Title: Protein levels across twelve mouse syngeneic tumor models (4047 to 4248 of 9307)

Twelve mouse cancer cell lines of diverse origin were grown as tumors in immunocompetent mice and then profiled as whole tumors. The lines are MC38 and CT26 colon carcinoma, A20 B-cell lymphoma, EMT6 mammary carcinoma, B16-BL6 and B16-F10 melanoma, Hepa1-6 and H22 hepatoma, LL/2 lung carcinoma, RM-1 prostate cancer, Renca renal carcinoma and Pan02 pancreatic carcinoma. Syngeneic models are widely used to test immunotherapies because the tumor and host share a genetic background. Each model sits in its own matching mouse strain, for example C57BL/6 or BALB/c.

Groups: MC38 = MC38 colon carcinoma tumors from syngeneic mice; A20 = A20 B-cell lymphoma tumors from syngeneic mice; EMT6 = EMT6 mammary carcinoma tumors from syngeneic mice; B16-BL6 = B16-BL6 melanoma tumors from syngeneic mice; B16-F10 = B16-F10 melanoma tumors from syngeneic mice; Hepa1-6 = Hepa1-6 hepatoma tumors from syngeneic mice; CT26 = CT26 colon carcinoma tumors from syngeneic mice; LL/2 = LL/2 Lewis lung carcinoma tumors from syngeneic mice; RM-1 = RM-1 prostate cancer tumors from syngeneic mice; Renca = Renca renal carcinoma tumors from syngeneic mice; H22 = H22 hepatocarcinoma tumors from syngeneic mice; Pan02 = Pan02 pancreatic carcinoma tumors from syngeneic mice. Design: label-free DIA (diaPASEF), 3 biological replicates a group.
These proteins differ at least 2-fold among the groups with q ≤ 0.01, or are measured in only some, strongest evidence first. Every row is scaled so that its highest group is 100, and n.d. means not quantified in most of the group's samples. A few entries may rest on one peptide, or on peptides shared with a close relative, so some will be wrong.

Gene,Accession,Protein,MC38,A20,EMT6,B16-BL6,B16-F10,Hepa1-6,CT26,LL/2,RM-1,Renca,H22,Pan02
Ankrd46,Q8BTZ5,Ankyrin repeat domain-containing protein 46,78,32,36,83,100,29,46,54,34,44,25,55
Ankrd39,Q9D2X0,Ankyrin repeat domain-containing protein 39,22,29,24,56,39,28,27,38,30,100,25,35
Eif4a2,P10630,Eukaryotic initiation factor 4A-II,84,50,55,56,23,87,31,34,41,70,43,100
Elmo2,Q8BHL5,Engulfment and cell motility protein 2,61,39,83,64,58,73,84,68,100,32,82,90
Trub2,Q91WG3,"Pseudouridylate synthase TRUB2, mitochondrial",74,71,25,76,100,46,52,64,48,48,40,25
Wdr13,Q91V09,WD repeat-containing protein 13,71,29,57,41,33,94,80,55,71,92,54,100
Oaf,Q8QZR4,Out at first protein homolog,34,n.d.,83,35,34,23,100,27,41,24,25,65
Ube2g1,P62254,Ubiquitin-conjugating enzyme E2 G1,63,52,52,32,23,100,39,62,87,63,74,69
Slc12a9,Q99MR3,Solute carrier family 12 member 9,60,38,42,64,100,25,61,52,24,44,47,63
Cacnb2,Q8CC27,Voltage-dependent L-type calcium channel subunit beta-2,19,n.d.,49,12,12,58,81,33,21,100,32,79
Farsa,Q8C0C7,Phenylalanine--tRNA ligase alpha subunit,67,100,89,31,40,79,80,70,69,71,67,57
Slc6a17,Q8BJI1,Sodium-dependent neutral amino acid transporter SLC6A17,8,n.d.,n.d.,28,100,n.d.,n.d.,n.d.,n.d.,9,n.d.,n.d.
Zdhhc20,Q5Y5T1,Palmitoyltransferase ZDHHC20,36,100,81,34,63,41,89,47,87,32,56,51
Sox9,Q04887,Transcription factor SOX-9,48,n.d.,11,75,100,55,15,14,12,n.d.,n.d.,20
Thoc2,B1AZI6,THO complex subunit 2,89,100,38,63,86,37,66,78,73,39,31,53
Golga1,Q9CW79,Golgin subfamily A member 1,72,27,65,90,89,84,67,82,73,100,47,74
C1qtnf6,Q6IR41,Complement C1q tumor necrosis factor-related protein 6,57,15,52,49,82,28,14,24,55,100,35,52
Apex1,P28352,DNA repair nuclease/redox regulator APEX1,70,79,62,48,21,89,76,61,100,55,82,76
Rasal3,Q8C2K5,RAS protein activator like-3,63,100,55,98,92,43,31,35,13,26,43,78
Itm2b,O89051,Integral membrane protein 2B,46,19,53,28,29,35,51,75,66,45,33,100
Znfx1,Q8R151,NFX1-type zinc finger-containing protein 1,71,29,98,58,55,93,78,75,82,94,62,100
Ggps1,Q9WTN0,Geranylgeranyl pyrophosphate synthase,39,64,64,26,24,67,45,57,56,56,100,90
Exosc10,P56960,Exosome complex component 10,66,100,43,43,55,34,69,73,84,39,62,43
Mrpl13,Q9D1P0,Large ribosomal subunit protein uL13m,74,79,30,82,100,53,60,74,66,64,39,38
Lrrc32,G3XA59,Transforming growth factor beta activator LRRC32,48,12,95,56,100,97,39,58,32,13,58,73
Inppl1,Q6P549,"Phosphatidylinositol 3,4,5-trisphosphate 5-phosphatase 2",54,39,83,48,31,100,33,43,65,73,68,63
Stim1,P70302,Stromal interaction molecule 1,45,53,30,59,100,47,35,35,26,46,62,50
Fcf1,Q9CTH6,rRNA-processing protein FCF1 homolog,58,100,29,28,41,33,41,63,54,26,28,23
Ndufa10,Q99LC3,"NADH dehydrogenase [ubiquinone] 1 alpha subcomplex subunit 10, mitochondrial",51,50,35,59,100,29,52,44,40,63,22,42
Adnp,Q9Z103,Activity-dependent neuroprotector homeobox protein,46,63,43,69,92,70,41,50,100,48,35,42
Tax1bp1,Q3UKC1,Tax1-binding protein 1 homolog,44,35,43,100,95,45,58,84,47,42,36,36
Slc1a3,P56564,Excitatory amino acid transporter 1,7,100,13,14,9,5,8,12,4,11,6,16
Ube2b,P63147,Ubiquitin-conjugating enzyme E2 B,22,69,37,41,27,64,25,41,64,43,100,43
Racgap1,Q9WVM1,Rac GTPase-activating protein 1,42,77,32,62,55,44,86,70,36,45,100,20
Mlf2,Q99KX1,Myeloid leukemia factor 2,69,43,29,83,100,32,32,23,29,24,52,25
Cbx5,Q61686,Chromobox protein homolog 5,22,100,47,51,53,33,78,43,52,56,56,56
Alkbh5,Q3TSG4,RNA demethylase ALKBH5,38,100,38,60,47,80,28,47,57,40,44,36
Rab44,Q8CB87,Ras-related protein Rab-44,15,13,80,14,13,33,27,18,15,41,100,28
Mtmr2,Q9Z2D1,"Phosphatidylinositol-3,5-bisphosphate 3-phosphatase MTMR2",67,48,71,98,100,89,89,35,88,36,42,84
Dtymk,P97930,Thymidylate kinase,45,73,31,75,67,100,96,54,49,40,43,77
Magi1,Q6RHR9,"Membrane-associated guanylate kinase, WW and PDZ domain-containing protein 1",30,17,32,90,88,100,51,36,47,49,31,51
Dab2ip,Q3UHC7,Disabled homolog 2-interacting protein,43,27,68,71,78,100,51,39,71,71,60,85
Serac1,Q3U213,Protein SERAC1,100,57,42,51,70,32,76,86,24,84,36,50
Ptrh1,Q8BW00,Probable peptidyl-tRNA hydrolase,100,18,47,25,28,74,63,31,34,87,93,36
P01723,P01723,Ig lambda-1 chain V region,33,12,74,28,24,61,23,38,43,31,100,92
Samm50,Q8BGH2,Sorting and assembly machinery component 50 homolog,34,30,34,97,100,30,52,53,27,54,33,28
Elapor1,A2AFS3,Endosome/lysosome-associated apoptosis and autophagy regulator 1,56,23,75,60,100,n.d.,84,69,86,2,n.d.,32
C2cd2,E9Q3C1,C2 domain-containing protein 2,81,24,39,69,100,47,46,60,23,83,41,59
Igsf6,P0C6B7,Immunoglobulin superfamily member 6,69,45,87,14,23,28,56,76,22,48,100,67
Ddx11,Q6AXC6,ATP-dependent DNA helicase DDX11,100,56,44,39,50,36,43,63,59,40,98,25
Nln,Q91YP2,"Neurolysin, mitochondrial",95,37,73,35,38,100,88,84,45,80,76,59
Slc30a9,Q5IRJ6,"Proton-coupled zinc antiporter SLC30A9, mitochondrial",22,28,34,77,100,30,54,35,39,49,29,32
Klc1,O88447,Kinesin light chain 1,57,34,100,76,54,41,79,52,42,60,33,75
Lama4,P97927,Laminin subunit alpha-4,23,42,38,78,100,60,27,34,29,23,22,37
Samd9l,Q69Z37,Sterile alpha motif domain-containing protein 9-like,71,20,52,61,36,83,37,100,40,41,54,92
Acacb,E9Q4Z2,Acetyl-CoA carboxylase 2,44,32,33,100,23,23,28,21,32,98,29,30
Gpx3,P46412,Glutathione peroxidase 3,37,26,80,33,28,76,23,23,22,51,100,93
Tm9sf1,Q9DBU0,Transmembrane 9 superfamily member 1,36,44,53,66,100,22,56,45,50,75,51,50
Dennd4b,Q3U1Y4,DENN domain-containing protein 4B,52,100,75,28,28,66,69,66,36,30,42,62
Ankfy1,Q810B6,Rabankyrin-5,86,54,79,39,33,82,55,68,66,58,55,100
Nsa2,Q9CR47,Ribosome biogenesis protein NSA2 homolog,85,100,46,61,87,34,43,64,80,28,26,27
Dnajc3,Q91YW3,DnaJ homolog subfamily C member 3,31,30,49,75,100,30,49,32,51,58,34,55
Bmi1,P25916,Polycomb complex protein BMI-1,34,47,50,87,100,26,66,53,70,36,37,66
Nsun2,Q1HFZ0,RNA cytosine C(5)-methyltransferase NSUN2,51,91,60,60,50,79,67,94,76,33,100,38
Psmb4,P99026,Proteasome subunit beta type-4,47,65,69,35,28,72,55,49,62,57,100,58
Capn7,Q9R1S8,Calpain-7,35,74,48,29,29,38,31,34,35,100,36,50
Lipt2,Q9D009,"Octanoyl-[acyl-carrier-protein]:protein N-octanoyltransferase LIPT2, mitochondrial",44,29,21,25,36,100,43,46,30,26,32,26
Hspbp1,Q99P31,Hsp70-binding protein 1,54,94,65,70,52,32,63,41,41,50,100,57
Dna2,Q6ZQJ5,DNA replication ATP-dependent helicase/nuclease DNA2,50,100,33,38,38,28,29,26,31,36,64,25
Dennd5b,A2RSQ0,DENN domain-containing protein 5B,25,42,n.d.,98,69,100,n.d.,19,24,n.d.,39,30
Lrsam1,Q80ZI6,E3 ubiquitin-protein ligase LRSAM1,56,28,51,38,45,52,40,51,32,73,100,72
Nckap5l,Q6GQX2,Nck-associated protein 5-like,28,37,42,62,100,31,26,21,52,31,47,34
Tmem9,Q9CR23,Proton-transporting V-type ATPase complex assembly regulator TMEM9,79,22,29,72,100,33,20,26,24,46,56,32
Mfn2,Q80U63,Mitofusin-2,56,52,48,100,91,28,80,59,51,67,27,51
Spout1,Q3UHX9,28S rRNA (uridine-N(3))-methyltransferase,55,100,35,34,61,46,52,79,48,29,84,27
Mta1,Q8K4B0,Metastasis-associated protein MTA1,50,68,61,91,95,36,46,51,64,57,29,100
Rnasel,Q05921,2-5A-dependent ribonuclease,43,22,55,25,24,73,55,100,51,69,61,68
Naxe,Q8K4Z3,NAD(P)H-hydrate epimerase,35,29,44,69,51,57,55,55,75,100,29,63
Cab39l,Q9DB16,Calcium-binding protein 39-like,38,100,30,54,20,39,45,33,25,46,56,61
Ptafr,Q62035,Platelet-activating factor receptor,28,73,50,8,9,23,24,33,16,21,100,41
Tppp3,Q9CRB6,Tubulin polymerization-promoting protein family member 3,22,17,30,23,17,97,12,19,17,35,100,75
Psma1,Q9R1P4,Proteasome subunit alpha type-1,44,56,57,34,26,67,50,41,50,53,100,53
Pola1,P33609,DNA polymerase alpha catalytic subunit,42,95,39,37,31,41,80,100,43,41,61,37
Tgtp2/Tgtp1,Q3T9E4,T-cell-specific guanine nucleotide triphosphate-binding protein 2,45,26,28,22,6,100,39,27,53,20,55,96
Rnaset2a/Rnaset2b,C0HKG5,Ribonuclease T2-A,49,31,38,100,84,20,24,43,58,57,34,97
Abhd12,Q99LR1,Lysophosphatidylserine lipase ABHD12,52,33,43,65,100,22,37,35,45,40,33,57
Sh3pxd2a,O89032,SH3 and PX domain-containing protein 2A,45,31,100,50,48,44,79,30,43,24,41,49
Pgm1,Q9D0F9,Phosphoglucomutase-1,56,48,76,100,60,54,28,35,56,94,58,73
Dut,Q9CQ43,Deoxyuridine 5'-triphosphate nucleotidohydrolase,46,100,85,36,34,72,41,46,58,31,50,47
Sbno1,Q689Z5,Protein strawberry notch homolog 1,74,100,45,72,48,95,52,48,71,30,88,37
Tsc22d4,Q9EQN3,TSC22 domain family protein 4,26,36,65,55,41,100,53,35,57,58,86,41
N4bp3,Q8C7U1,NEDD4-binding protein 3,22,31,28,48,76,100,47,47,41,45,65,28
Pa2g4,P50580,Proliferation-associated protein 2G4,49,73,58,51,29,100,58,65,50,45,61,35
Mrpl21,Q9D1N9,Large ribosomal subunit protein bL21m,61,69,29,79,100,48,52,62,54,54,38,36
Wdr7,Q920I9,WD repeat-containing protein 7,68,64,60,85,68,57,48,57,28,100,58,65
Mrps31,Q61733,Small ribosomal subunit protein mS31,55,68,27,67,100,55,65,56,59,72,51,28
Slc18b1,D3Z5L6,MFS-type transporter SLC18B1,33,n.d.,14,57,100,n.d.,9,10,n.d.,n.d.,12,2
Fus,P56959,RNA-binding protein FUS,35,53,49,70,95,91,65,28,100,44,81,44
Snx29,Q9D3S3,Sorting nexin-29,37,22,38,34,35,40,29,41,25,100,38,55
Ifi30,Q9ESY9,Gamma-interferon-inducible lysosomal thiol reductase,41,100,29,36,34,50,17,51,50,26,50,34
Ublcp1,Q8BGR9,Ubiquitin-like domain-containing CTD phosphatase 1,26,100,30,46,30,65,36,45,40,37,72,48
Hexd,Q3U4H6,Hexosaminidase D,33,85,89,31,n.d.,36,59,33,22,100,38,57
Ccnd1,P25322,G1/S-specific cyclin-D1,70,11,36,48,27,47,100,28,50,19,55,35
Yap1,P46938,Transcriptional coactivator YAP1,43,17,56,67,70,100,38,55,77,46,77,50
Fbp2,P70695,"Fructose-1,6-bisphosphatase isozyme 2",n.d.,n.d.,8,37,n.d.,15,n.d.,100,6,6,35,20
Pld3,O35405,5'-3' exonuclease PLD3,44,42,42,72,73,27,24,58,26,37,39,100
Slamf7,Q8BHK6,SLAM family member 7,23,100,19,17,18,8,11,16,8,10,15,16
Cldn2,O88552,Claudin-2,n.d.,n.d.,n.d.,n.d.,n.d.,79,n.d.,n.d.,n.d.,4,n.d.,100
Ebna1bp2,Q9D903,Probable rRNA-processing protein EBP2,48,77,48,72,100,45,65,56,96,37,58,21
Aplf,Q9D842,Aprataxin and PNK-like factor,32,37,40,92,100,63,72,37,86,39,77,44
Dnajc21,E9Q8D0,DnaJ homolog subfamily C member 21,77,71,50,49,33,45,64,32,46,100,99,31
Rcbtb1,Q6NXM2,RCC1 and BTB domain-containing protein 1,48,59,67,30,49,89,61,25,67,87,45,100
Cd300lf,Q6SJQ7,CMRF35-like molecule 1,34,14,100,n.d.,11,27,40,26,15,35,67,41
Myadm,O35682,Myeloid-associated differentiation marker,71,20,61,68,100,82,66,38,56,30,46,47
Tmem87a,Q8BXN9,Transmembrane protein 87A,45,46,37,52,100,45,47,31,32,39,35,24
Minpp1,Q9Z2L6,Multiple inositol polyphosphate phosphatase 1,82,55,58,100,75,65,39,37,42,62,35,76
Nvl,Q9DBY8,Nuclear valosin-containing protein-like,46,100,28,78,90,62,44,95,75,30,51,29
Nat10,Q8K224,RNA cytidine acetyltransferase,65,100,43,40,49,49,95,60,74,38,28,30
Dnah12,Q3V0Q1,Dynein axonemal heavy chain 12,31,11,38,8,8,21,100,50,28,42,12,37
Q9DAY5,Q9DAY5,UPF0669 protein C6orf120 homolog,100,32,45,29,60,15,57,81,39,68,21,48
Plekhg3,Q4VAC9,Pleckstrin homology domain-containing family G member 3,41,26,82,100,69,81,52,89,98,71,95,84
Wdr43,Q6ZQL4,WD repeat-containing protein 43,67,100,39,54,70,61,65,85,82,29,41,26
Dcn,P28654,Decorin,23,12,68,17,18,100,18,10,13,18,51,41
P01804,P01804,Ig heavy chain V-III region HPC76,9,7,100,7,6,23,21,11,4,34,47,16
Abhd4,Q8VD66,(Lyso)-N-acylphosphatidylethanolamine lipase,67,20,95,84,51,84,38,81,48,63,48,100
Acp2,P24638,Lysosomal acid phosphatase,81,27,85,56,79,54,100,91,76,45,45,91
Stt3b,Q3TDQ1,Dolichyl-diphosphooligosaccharide--protein glycosyltransferase subunit STT3B,45,43,46,81,100,28,45,57,40,61,26,50
Anp32e,P97822,Acidic leucine-rich nuclear phosphoprotein 32 family member E,24,91,39,31,22,29,48,53,100,31,34,27
Fbl,P35550,rRNA 2'-O-methyltransferase fibrillarin,61,100,41,29,38,53,71,68,81,26,29,40
Grtp1,Q9D3N8,Growth hormone-regulated TBC protein 1,60,20,43,56,54,100,n.d.,24,29,42,n.d.,8
Yipf2,Q99LP8,Protein YIPF2,11,45,57,100,88,50,76,25,34,43,39,28
Itm2c,Q91VK4,Integral membrane protein 2C,46,27,54,58,100,62,32,77,90,51,30,94
Rfc1,P35601,Replication factor C subunit 1,48,100,30,57,58,31,69,52,49,40,47,28
Mtr,A6H5Y3,Methionine synthase,70,73,100,36,30,52,39,56,65,35,91,86
Osbpl9,A2A8Z1,Oxysterol-binding protein-related protein 9,82,37,91,55,33,94,46,75,67,100,83,80
Urgcp,Q5NCI0,Up-regulator of cell proliferation,46,28,38,64,40,65,70,54,100,42,75,52
Tram1,Q91V04,Translocating chain-associated membrane protein 1,76,50,43,87,100,37,29,68,46,27,44,57
Hspa9,P38647,"Stress-70 protein, mitochondrial",74,58,47,48,49,36,100,47,54,65,38,28
Eif1a,Q60872,Eukaryotic translation initiation factor 1A,98,90,59,42,26,57,72,69,76,67,100,37
Cyp1b1,Q64429,Cytochrome P450 1B1,13,35,57,9,13,15,9,5,9,15,100,69
Rgs14,P97492,Regulator of G-protein signaling 14,53,82,100,21,25,62,51,95,41,46,68,65
Tmem144,Q8VEH0,Transmembrane protein 144,32,15,24,n.d.,100,19,21,17,26,35,15,12
Notch1,Q01705,Neurogenic locus notch homolog protein 1,27,31,47,21,30,25,43,42,100,45,22,36
Q8K207,Q8K207,Uncharacterized protein C1orf21 homolog,53,19,72,55,81,10,100,90,30,7,41,19
Zcchc10,Q9CX48,Zinc finger CCHC domain-containing protein 10,21,40,33,78,78,11,33,30,54,33,100,14
Ighv3-6,P18531,Ig heavy chain V region 3-6,41,5,44,8,17,36,16,27,21,25,73,100
Cox5b,P19536,"Cytochrome c oxidase subunit 5B, mitochondrial",30,48,37,88,100,27,48,40,28,55,45,32
Gsta2,P10648,Glutathione S-transferase A2,n.d.,n.d.,8,21,30,n.d.,4,10,4,100,n.d.,n.d.
Pdxdc1,Q99K01,Pyridoxal-dependent decarboxylase domain-containing protein 1,92,37,59,62,46,79,30,54,63,100,63,62
Ska3,Q8C263,SKA complex subunit 3,40,92,29,31,40,19,58,57,33,34,100,23
Dennd1c,Q8CFK6,DENN domain-containing protein 1C,48,100,27,n.d.,n.d.,22,26,35,5,26,33,61
Sapcd2,Q9D818,Suppressor APC domain-containing protein 2,36,24,19,39,50,14,64,58,14,18,100,12
Dpm3,Q9D1Q4,Dolichol-phosphate mannosyltransferase subunit 3,48,45,36,60,100,28,80,49,46,83,52,31
Umps,P13439,Uridine 5'-monophosphate synthase,84,81,53,45,29,70,58,83,59,44,100,50
Ubxn8,Q9QZ49,UBX domain-containing protein 8,43,63,48,53,100,18,51,38,83,22,36,35
Tbrg4,Q91YM4,FAST kinase domain-containing protein 4,83,73,34,100,99,77,48,60,75,45,70,42
Pde4d,Q01063,"3',5'-cyclic-AMP phosphodiesterase 4D",18,n.d.,100,17,21,24,14,13,23,20,17,43
Ccnt1,Q9QWV9,Cyclin-T1,22,59,46,56,49,100,41,34,75,61,54,42
Tfb1m,Q8JZM0,"Dimethyladenosine transferase 1, mitochondrial",82,88,33,73,96,37,100,71,56,46,37,34
Arpc2,Q9CVB6,Actin-related protein 2/3 complex subunit 2,56,68,83,46,34,95,59,55,55,67,89,100
Rbm27,Q5SFM8,RNA-binding protein 27,33,87,42,41,39,39,48,50,61,37,100,36
Nfs1,Q9Z1J3,Cysteine desulfurase,31,100,32,65,78,51,87,58,61,83,73,44
Ccdc25,Q78PG9,Coiled-coil domain-containing protein 25,60,86,87,40,28,74,41,59,50,100,89,75
Ubac1,Q8VDI7,Ubiquitin-associated domain-containing protein 1,36,58,49,60,50,30,46,42,29,45,100,40
Tsfm,Q9CZR8,"Elongation factor Ts, mitochondrial",68,71,30,62,54,100,70,77,40,45,45,36
Eif2a,Q8BJW6,Eukaryotic translation initiation factor 2A,49,53,49,38,28,53,60,47,100,54,62,43
Adcy3,Q8VHH7,Adenylate cyclase type 3,10,10,35,39,73,7,8,100,34,9,11,15
Eps15,P42567,Epidermal growth factor receptor substrate 15,87,91,98,50,34,100,70,93,63,78,100,81
C2cd5,Q7TPS5,C2 domain-containing protein 5,57,100,48,93,82,72,61,59,34,42,48,38
Eci2,Q9WUR2,Enoyl-CoA delta isomerase 2,34,28,74,68,100,56,56,51,49,74,56,54
Crtc2,Q3U182,CREB-regulated transcription coactivator 2,29,40,30,26,29,55,37,49,100,31,38,18
Aldh2,P47738,"Aldehyde dehydrogenase, mitochondrial",30,29,68,68,52,66,100,38,64,63,25,56
Srsf6,Q3TWW8,Serine/arginine-rich splicing factor 6,64,100,44,62,91,32,47,61,78,40,44,43
Mfsd3,Q5U419,Major facilitator superfamily domain-containing protein 3,24,23,64,83,100,26,50,35,36,100,46,84
Plscr2,Q9DCW2,Phospholipid scramblase 2,44,8,100,12,10,9,22,6,12,9,19,55
Zfp37,P17141,Zinc finger protein 37,87,25,n.d.,56,92,100,28,24,85,14,51,33
Sgce,O70258,Epsilon-sarcoglycan,19,23,49,100,87,35,22,73,14,20,35,44
C1s2,Q8CFG8,Complement C1s-1 subcomponent,n.d.,16,43,28,n.d.,100,29,16,n.d.,41,35,30
Ehbp1l1,Q99MS7,EH domain-binding protein 1-like protein 1,77,30,95,43,32,43,62,63,78,69,65,100
Nle1,Q8VEJ4,Notchless protein homolog 1,73,100,35,51,56,50,48,65,93,40,52,29
Rhbdf1,Q6PIX5,Inactive rhomboid protein 1,26,41,64,64,100,53,45,72,89,37,39,76
Ciao3,Q7TMW6,Cytosolic iron-sulfur assembly component 3,72,69,62,35,31,78,72,48,65,80,100,68
Fpgs,P48760,"Folylpolyglutamate synthase, mitochondrial",54,78,54,29,50,69,38,48,39,41,100,34
Nudt19,P11930,Acyl-coenzyme A diphosphatase NUDT19,34,40,50,75,100,27,31,28,37,79,27,36
Rnf185,Q91YT2,E3 ubiquitin-protein ligase RNF185,37,31,47,100,100,23,37,32,43,61,22,33
Stk16,O88697,Serine/threonine-protein kinase 16,58,24,42,74,100,59,99,93,62,77,46,86
Ppid,Q9CR16,Peptidyl-prolyl cis-trans isomerase D,41,72,37,47,39,60,47,70,93,24,100,41
Fkbp5,Q64378,Peptidyl-prolyl cis-trans isomerase FKBP5,50,31,67,56,35,96,98,86,100,45,67,75
Hddc3,Q9D114,"Guanosine-3',5'-bis(diphosphate) 3'-pyrophosphohydrolase MESH1",n.d.,12,22,n.d.,n.d.,n.d.,41,n.d.,n.d.,100,30,7
Mrtfa,Q8K4J6,Myocardin-related transcription factor A,23,28,41,41,20,26,25,28,37,100,23,34
Vapa,Q9WV55,Vesicle-associated membrane protein-associated protein A,79,42,56,70,100,30,62,67,85,42,47,46
Sh2b1,Q91ZM2,SH2B adapter protein 1,54,50,36,74,68,100,54,27,48,39,29,72
Lamc1,P02468,Laminin subunit gamma-1,77,29,44,57,65,52,46,56,81,29,100,45
Ctsc,P97821,Dipeptidyl peptidase 1,81,41,100,32,28,37,53,93,42,50,75,84
Cggbp1,Q8BHG9,CGG triplet repeat-binding protein 1,31,100,29,61,48,63,52,44,59,50,79,27
Lrp8,Q924X6,Low-density lipoprotein receptor-related protein 8,51,18,39,79,100,31,26,83,30,31,35,16
Lamtor5,Q9D1L9,Ragulator complex protein LAMTOR5,51,39,41,87,100,32,42,35,31,60,36,40
Vrk3,Q8K3G5,Serine/threonine-protein kinase VRK3,47,67,29,39,31,58,20,40,40,37,100,48
Asf1b,Q9DAP7,Histone chaperone ASF1B,26,100,21,26,19,15,52,36,22,25,68,15
Fan1,Q69ZT1,Fanconi-associated nuclease 1,n.d.,n.d.,n.d.,n.d.,n.d.,9,n.d.,n.d.,n.d.,100,n.d.,n.d.
Dap3,Q9ER88,Small ribosomal subunit protein mS29,80,99,29,77,100,69,73,78,78,79,54,45
Rnf213,E9Q555,E3 ubiquitin-protein ligase RNF213,60,25,37,30,25,55,28,41,100,39,53,47